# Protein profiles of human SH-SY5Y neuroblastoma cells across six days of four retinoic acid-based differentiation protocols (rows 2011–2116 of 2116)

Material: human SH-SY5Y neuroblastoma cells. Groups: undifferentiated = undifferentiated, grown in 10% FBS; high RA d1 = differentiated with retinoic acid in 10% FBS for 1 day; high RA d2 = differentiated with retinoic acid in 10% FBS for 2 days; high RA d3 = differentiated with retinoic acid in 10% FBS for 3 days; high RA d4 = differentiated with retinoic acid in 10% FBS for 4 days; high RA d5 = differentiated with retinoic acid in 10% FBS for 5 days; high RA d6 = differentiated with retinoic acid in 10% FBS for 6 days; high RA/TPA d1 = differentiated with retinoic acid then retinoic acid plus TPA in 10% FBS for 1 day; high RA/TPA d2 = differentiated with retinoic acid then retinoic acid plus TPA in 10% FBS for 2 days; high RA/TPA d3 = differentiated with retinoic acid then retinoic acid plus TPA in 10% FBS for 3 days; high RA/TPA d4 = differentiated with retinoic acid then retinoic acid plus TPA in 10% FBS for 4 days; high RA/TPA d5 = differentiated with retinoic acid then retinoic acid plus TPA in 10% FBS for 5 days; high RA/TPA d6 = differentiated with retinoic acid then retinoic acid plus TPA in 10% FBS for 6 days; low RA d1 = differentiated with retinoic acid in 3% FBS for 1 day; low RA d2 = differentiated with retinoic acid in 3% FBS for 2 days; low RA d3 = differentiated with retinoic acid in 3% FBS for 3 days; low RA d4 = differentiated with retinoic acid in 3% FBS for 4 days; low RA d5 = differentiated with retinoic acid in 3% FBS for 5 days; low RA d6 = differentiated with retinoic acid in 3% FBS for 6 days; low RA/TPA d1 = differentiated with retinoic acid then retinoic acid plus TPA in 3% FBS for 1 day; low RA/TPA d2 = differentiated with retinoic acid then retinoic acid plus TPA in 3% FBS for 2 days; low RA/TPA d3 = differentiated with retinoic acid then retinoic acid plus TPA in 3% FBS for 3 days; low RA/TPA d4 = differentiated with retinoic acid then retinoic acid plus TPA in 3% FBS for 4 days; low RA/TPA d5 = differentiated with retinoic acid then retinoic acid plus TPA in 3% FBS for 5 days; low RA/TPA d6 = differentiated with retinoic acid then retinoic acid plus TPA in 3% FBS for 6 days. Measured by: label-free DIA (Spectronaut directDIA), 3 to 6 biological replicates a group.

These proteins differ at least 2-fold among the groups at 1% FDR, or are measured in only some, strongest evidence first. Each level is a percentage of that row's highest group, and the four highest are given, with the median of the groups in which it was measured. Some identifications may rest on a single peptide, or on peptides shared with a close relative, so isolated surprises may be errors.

symbol	accession	levels
PHF10	Q8WUB8	high RA d1 (100), high RA/TPA d1 (100), low RA d5 (97), undifferentiated (91), median of 25 (80)
DIS3	Q9Y2L1	high RA/TPA d6 (100), high RA d5 (93), low RA d6 (88), high RA/TPA d4 (86), median of 25 (67)
CHN1	P15882	low RA d5 (100), low RA/TPA d2 (95), high RA d4 (89), low RA/TPA d1 (85), median of 25 (75)
METTL9	Q9H1A3	low RA/TPA d1 (100), high RA/TPA d1 (94), high RA d4 (93), high RA/TPA d2 (91), median of 25 (78)
FNTB	P49356	low RA d4 (100), low RA/TPA d2 (99), low RA d5 (94), low RA/TPA d4 (92), median of 25 (78)
NECAP1	Q8NC96	low RA/TPA d5 (100), low RA/TPA d4 (88), low RA/TPA d6 (81), high RA/TPA d3 (81), median of 25 (62)
PPIP5K2	O43314	low RA d6 (100), high RA d3 (89), high RA/TPA d4 (88), high RA/TPA d6 (82), median of 25 (74)
TERF2	Q15554	high RA/TPA d3 (100), high RA d4 (95), low RA d4 (91), low RA d1 (90), median of 25 (75)
HSPD1	P10809	high RA d4 (100), high RA d6 (84), low RA/TPA d1 (81), high RA/TPA d2 (75), median of 25 (66)
MRPL11	Q9Y3B7	high RA d6 (100), low RA d6 (94), high RA d4 (86), low RA d2 (84), median of 25 (74)
IFT22	Q9H7X7	low RA/TPA d3 (100), high RA d1 (95), high RA d4 (90), high RA/TPA d1 (89), median of 25 (77)
HMGN1	P05114	high RA d3 (100), high RA d1 (72), low RA d1 (71), high RA d5 (67), median of 25 (58)
NAXD	Q8IW45	low RA/TPA d6 (100), low RA d4 (100), low RA/TPA d4 (91), low RA d3 (89), median of 25 (71)
COX5B	P10606	low RA/TPA d5 (100), high RA d6 (98), high RA d4 (98), low RA d2 (94), median of 25 (76)
PDLIM3	Q53GG5	low RA d5 (100), high RA/TPA d3 (94), low RA d3 (84), high RA d4 (84), median of 25 (65)
USP8	P40818	high RA/TPA d4 (100), high RA/TPA d5 (95), low RA/TPA d5 (90), high RA d4 (87), median of 25 (75)
DNMT1	P26358	undifferentiated (100), low RA d1 (90), low RA d6 (89), high RA d1 (88), median of 25 (61)
RALB	P11234	high RA d6 (100), low RA d6 (93), high RA d5 (91), high RA d3 (87), median of 25 (66)
ANP32E	Q9BTT0	low RA/TPA d2 (100), low RA d5 (92), high RA d3 (90), high RA/TPA d1 (89), median of 25 (67)
MIDEAS	Q6PJG2	high RA d5 (100), low RA d2 (92), low RA d6 (89), high RA/TPA d5 (84), median of 25 (64)
SMCR8	Q8TEV9	low RA/TPA d4 (100), high RA d1 (94), low RA/TPA d1 (93), low RA d4 (88), median of 25 (81)
PPIF	P30405	high RA d4 (100), low RA d1 (90), low RA/TPA d1 (90), high RA d6 (86), median of 25 (73)
AARS2	Q5JTZ9	high RA d6 (100), high RA d3 (84), low RA d6 (83), high RA/TPA d6 (83), median of 25 (73)
MCCC1	Q96RQ3	low RA/TPA d1 (100), high RA d4 (97), high RA d6 (96), low RA d3 (93), median of 25 (76)
FAM185A	Q8N0U4	high RA d3 (100), high RA/TPA d6 (97), low RA d4 (88), low RA/TPA d1 (86), median of 25 (70)
CEP250	Q9BV73	high RA/TPA d3 (100), high RA d3 (90), high RA d6 (87), high RA/TPA d2 (86), median of 25 (69)
TOR1AIP1	Q5JTV8	high RA d3 (100), low RA d1 (87), low RA/TPA d1 (82), high RA/TPA d6 (79), median of 25 (65)
PHYH	O14832	high RA/TPA d6 (100), high RA d6 (77), high RA d2 (76), high RA d3 (75), median of 25 (60)
PHC1	P78364	low RA d1 (100), high RA d5 (88), low RA d5 (81), low RA/TPA d2 (80), median of 25 (69)
SCML2	Q9UQR0	low RA d6 (100), high RA d5 (87), high RA/TPA d6 (86), high RA d6 (81), median of 25 (68)
LARP7	Q4G0J3	undifferentiated (100), low RA/TPA d2 (94), high RA d4 (89), low RA/TPA d6 (85), median of 25 (76)
MSI1	O43347	low RA/TPA d1 (100), high RA/TPA d1 (97), undifferentiated (90), high RA d1 (76), median of 25 (62)
PUDP	Q08623	high RA/TPA d4 (100), high RA d1 (87), low RA d6 (83), low RA/TPA d4 (79), median of 25 (67)
WDR54	Q9H977	low RA/TPA d5 (100), high RA/TPA d5 (95), low RA/TPA d4 (88), low RA d2 (86), median of 25 (63)
HDAC4	P56524	low RA/TPA d5 (100), high RA d4 (99), high RA/TPA d5 (97), low RA/TPA d6 (95), median of 25 (73)
TMED8	Q6PL24	low RA/TPA d3 (100), low RA/TPA d1 (93), low RA/TPA d5 (92), low RA d3 (89), median of 25 (76)
ACOT1	Q86TX2	low RA d3 (100), low RA/TPA d1 (98), high RA d4 (96), low RA d2 (94), median of 25 (81)
GNAI1	P63096	high RA d6 (100), high RA d3 (95), high RA/TPA d2 (87), low RA d5 (84), median of 25 (73)
STRIP1	Q5VSL9	low RA d5 (100), low RA d6 (100), high RA d3 (87), high RA d5 (81), median of 25 (64)
SAMD1	Q6SPF0	high RA d1 (100), high RA d6 (72), low RA d6 (70), low RA d1 (69), median of 25 (57)
SELENOF	O60613	high RA d4 (100), high RA d6 (99), high RA d5 (98), high RA d3 (92), median of 25 (66)
ATAD3A	Q9NVI7	high RA d3 (100), low RA d1 (86), low RA/TPA d1 (81), high RA/TPA d2 (79), median of 25 (66)
AAR2	Q9Y312	low RA/TPA d1 (100), low RA d1 (98), high RA/TPA d1 (97), low RA d4 (97), median of 25 (73)
EXOSC7	Q15024	low RA/TPA d1 (100), high RA/TPA d1 (85), undifferentiated (78), high RA/TPA d2 (77), median of 25 (63)
MECR	Q9BV79	high RA d4 (100), high RA d6 (96), low RA/TPA d1 (89), low RA/TPA d6 (87), median of 25 (75)
GNA13	Q14344	high RA d6 (100), high RA d3 (97), low RA d6 (92), low RA d5 (89), median of 25 (75)
RALYL	Q86SE5	high RA/TPA d6 (100), high RA d5 (84), high RA/TPA d5 (80), low RA d6 (78), median of 25 (61)
SORT1	Q99523	high RA/TPA d2 (100), high RA/TPA d1 (84), high RA d6 (84), low RA/TPA d1 (80), median of 25 (62)
GAMT	Q14353	high RA/TPA d3 (100), low RA d5 (97), low RA/TPA d1 (94), low RA/TPA d3 (93), median of 25 (74)
ALYREF	Q86V81	low RA d1 (100), undifferentiated (95), high RA d1 (93), low RA/TPA d1 (92), median of 25 (74)
ECHS1	P30084	high RA d4 (100), low RA/TPA d1 (92), low RA d1 (87), low RA d2 (83), median of 25 (71)
DMAC2	Q9NW81	high RA/TPA d6 (100), high RA d6 (88), low RA/TPA d5 (86), low RA/TPA d6 (86), median of 25 (70)
CHCHD3	C9JRZ6	high RA d6 (100), high RA/TPA d2 (89), high RA d4 (88), low RA/TPA d1 (87), median of 25 (71)
NFRKB	Q6P4R8	high RA d4 (100), high RA/TPA d5 (92), high RA d2 (88), high RA d5 (87), median of 25 (73)
TXNL4A	P83876	high RA/TPA d5 (100), high RA/TPA d6 (98), high RA d5 (92), low RA d6 (85), median of 25 (70)
UQCRC1	P31930	high RA d4 (100), low RA/TPA d6 (99), low RA d3 (98), high RA d6 (96), median of 25 (80)
PMPCA	Q10713	low RA/TPA d1 (100), high RA d6 (98), low RA d1 (94), high RA/TPA d2 (93), median of 25 (79)
MRPS9	P82933	high RA d6 (100), high RA/TPA d2 (100), low RA d1 (85), high RA d3 (82), median of 25 (71)
ATRN	O75882	high RA d6 (100), low RA d2 (93), high RA d1 (93), low RA/TPA d1 (92), median of 25 (67)
TFG	Q92734	low RA/TPA d1 (100), low RA/TPA d2 (98), low RA/TPA d5 (91), low RA d4 (90), median of 25 (79)
NDUFA2	O43678	high RA d4 (100), high RA d6 (92), low RA d6 (92), high RA/TPA d5 (90), median of 25 (75)
PEX1	O43933	high RA d6 (100), low RA/TPA d3 (79), high RA d5 (77), low RA d2 (72), median of 25 (63)
CAMK1	Q14012	high RA/TPA d5 (100), low RA/TPA d5 (96), low RA/TPA d6 (92), low RA d4 (91), median of 25 (75)
PHF3	Q92576	high RA/TPA d5 (100), high RA/TPA d6 (97), low RA d6 (91), high RA d5 (78), median of 25 (61)
SLU7	O95391	high RA d5 (100), low RA d6 (99), high RA d1 (99), low RA/TPA d6 (96), median of 25 (77)
CC2D2B	Q6DHV5	undifferentiated (100), high RA/TPA d1 (97), low RA/TPA d2 (97), low RA/TPA d1 (96), median of 25 (75)
PSEN1	P49768	low RA d5 (100), high RA d6 (97), high RA d3 (88), low RA/TPA d6 (87), median of 25 (76)
RAB10	P61026	high RA d3 (100), high RA d6 (88), low RA d1 (76), low RA d2 (76), median of 25 (60)
GFM2	Q969S9	low RA d6 (100), high RA d4 (95), low RA d3 (91), low RA d2 (85), median of 25 (69)
BSDC1	Q9NW68	high RA/TPA d3 (100), low RA/TPA d2 (99), high RA/TPA d4 (95), high RA d2 (93), median of 25 (74)
NKIRAS2	Q9NYR9	low RA/TPA d3 (100), low RA/TPA d1 (89), low RA d5 (86), undifferentiated (84), median of 25 (72)
ENO3	P13929	high RA/TPA d2 (100), low RA d3 (93), high RA/TPA d3 (90), low RA/TPA d3 (88), median of 25 (76)
SSBP1	Q04837	low RA/TPA d1 (100), high RA d4 (88), high RA/TPA d1 (84), undifferentiated (78), median of 25 (66)
TIMM22	Q9Y584	low RA/TPA d1 (100), high RA d3 (97), low RA d1 (97), high RA d4 (94), median of 25 (79)
AKAP17A	Q02040	high RA d3 (100), high RA/TPA d6 (95), high RA d5 (92), high RA d6 (81), median of 25 (71)
CDC42BPA	Q5VT25	high RA/TPA d5 (100), high RA/TPA d6 (95), low RA d6 (92), high RA d6 (91), median of 25 (74)
MRPS35	P82673	high RA d3 (100), high RA d6 (96), high RA/TPA d6 (87), low RA d3 (87), median of 25 (70)
TMEM184C	Q9NVA4	high RA d6 (100), low RA d6 (96), low RA d2 (94), high RA d5 (91), median of 25 (80)
MRPL18	Q9H0U6	low RA/TPA d1 (100), high RA d3 (97), high RA d6 (97), low RA d6 (93), median of 25 (81)
PPP2R5B	Q15173	low RA/TPA d6 (100), low RA/TPA d3 (97), high RA/TPA d6 (96), high RA d5 (93), median of 25 (80)
GFER	P55789	high RA d4 (100), high RA d6 (97), high RA d5 (84), low RA d5 (84), median of 25 (63)
KPNA4	O00629	high RA/TPA d2 (100), low RA/TPA d1 (99), low RA d5 (94), high RA/TPA d3 (94), median of 25 (79)
TBC1D9B	Q66K14	high RA/TPA d5 (100), low RA d2 (94), low RA/TPA d6 (88), high RA/TPA d4 (87), median of 25 (73)
NUB1	Q9Y5A7	low RA d4 (100), high RA d1 (99), low RA/TPA d6 (89), low RA/TPA d5 (89), median of 25 (75)
ALDH1B1	P30837	high RA d6 (100), high RA d4 (86), low RA d6 (82), low RA/TPA d6 (80), median of 25 (69)
OXCT1	P55809	low RA/TPA d1 (100), high RA d3 (99), low RA d2 (98), high RA d6 (97), median of 25 (79)
TCF25	Q9BQ70	low RA/TPA d6 (100), high RA d5 (99), low RA/TPA d2 (94), low RA d4 (92), median of 25 (74)
MAD2L1BP	Q15013	undifferentiated (100), high RA d1 (98), high RA/TPA d1 (91), high RA d3 (89), median of 25 (73)
ORC2	Q13416	undifferentiated (100), high RA d2 (97), high RA d1 (97), high RA/TPA d5 (93), median of 25 (85)
RPA3	P35244	low RA d4 (100), low RA d5 (100), low RA/TPA d3 (92), high RA/TPA d1 (90), median of 25 (76)
ARPP19	P56211	high RA d3 (100), low RA d4 (100), high RA d2 (97), high RA/TPA d3 (94), median of 25 (79)
PMPCB	O75439	low RA/TPA d1 (100), high RA d4 (97), low RA d2 (88), low RA d1 (87), median of 25 (73)
PCF11	O94913	high RA d1 (100), high RA d5 (89), high RA/TPA d4 (86), high RA/TPA d6 (82), median of 25 (69)
SARS2	Q9NP81	high RA d6 (100), low RA d3 (98), high RA d4 (97), low RA/TPA d1 (92), median of 25 (82)
NDUFS6	O75380	high RA d4 (100), high RA d6 (97), low RA/TPA d5 (90), low RA d3 (86), median of 25 (73)
MTMR9	Q96QG7	low RA d3 (100), low RA/TPA d3 (99), high RA d2 (94), low RA/TPA d2 (93), median of 25 (79)
ACADM	P11310	high RA d4 (100), low RA/TPA d1 (99), low RA d2 (95), high RA d6 (94), median of 25 (84)
THADA	Q6YHU6	high RA/TPA d4 (100), high RA d1 (97), low RA/TPA d5 (94), high RA/TPA d2 (92), median of 25 (82)
IDH2	P48735	high RA d6 (100), high RA d4 (96), high RA d3 (96), high RA/TPA d6 (88), median of 25 (82)
RAB5C	P51148	high RA d3 (100), high RA d6 (96), low RA d1 (81), low RA d5 (80), median of 25 (64)
ICA1	Q05084	undifferentiated (100), low RA/TPA d5 (85), low RA/TPA d6 (80), low RA d1 (79), median of 25 (71)
SCLY	Q96I15	high RA/TPA d3 (100), low RA/TPA d1 (99), low RA d4 (99), low RA d3 (98), median of 25 (83)
CEP43	O95684	high RA/TPA d1 (100), high RA d2 (99), high RA d1 (90), low RA/TPA d1 (85), median of 25 (72)
TUBB1	Q9H4B7	low RA/TPA d3 (100), low RA/TPA d2 (91), low RA d5 (87), low RA/TPA d1 (85), median of 25 (70)
MMS19	Q96T76	high RA/TPA d3 (100), low RA d5 (96), low RA/TPA d2 (96), high RA/TPA d2 (94), median of 25 (79)
TBRG4	Q969Z0	high RA d4 (100), high RA d6 (96), high RA/TPA d2 (94), high RA d3 (93), median of 25 (81)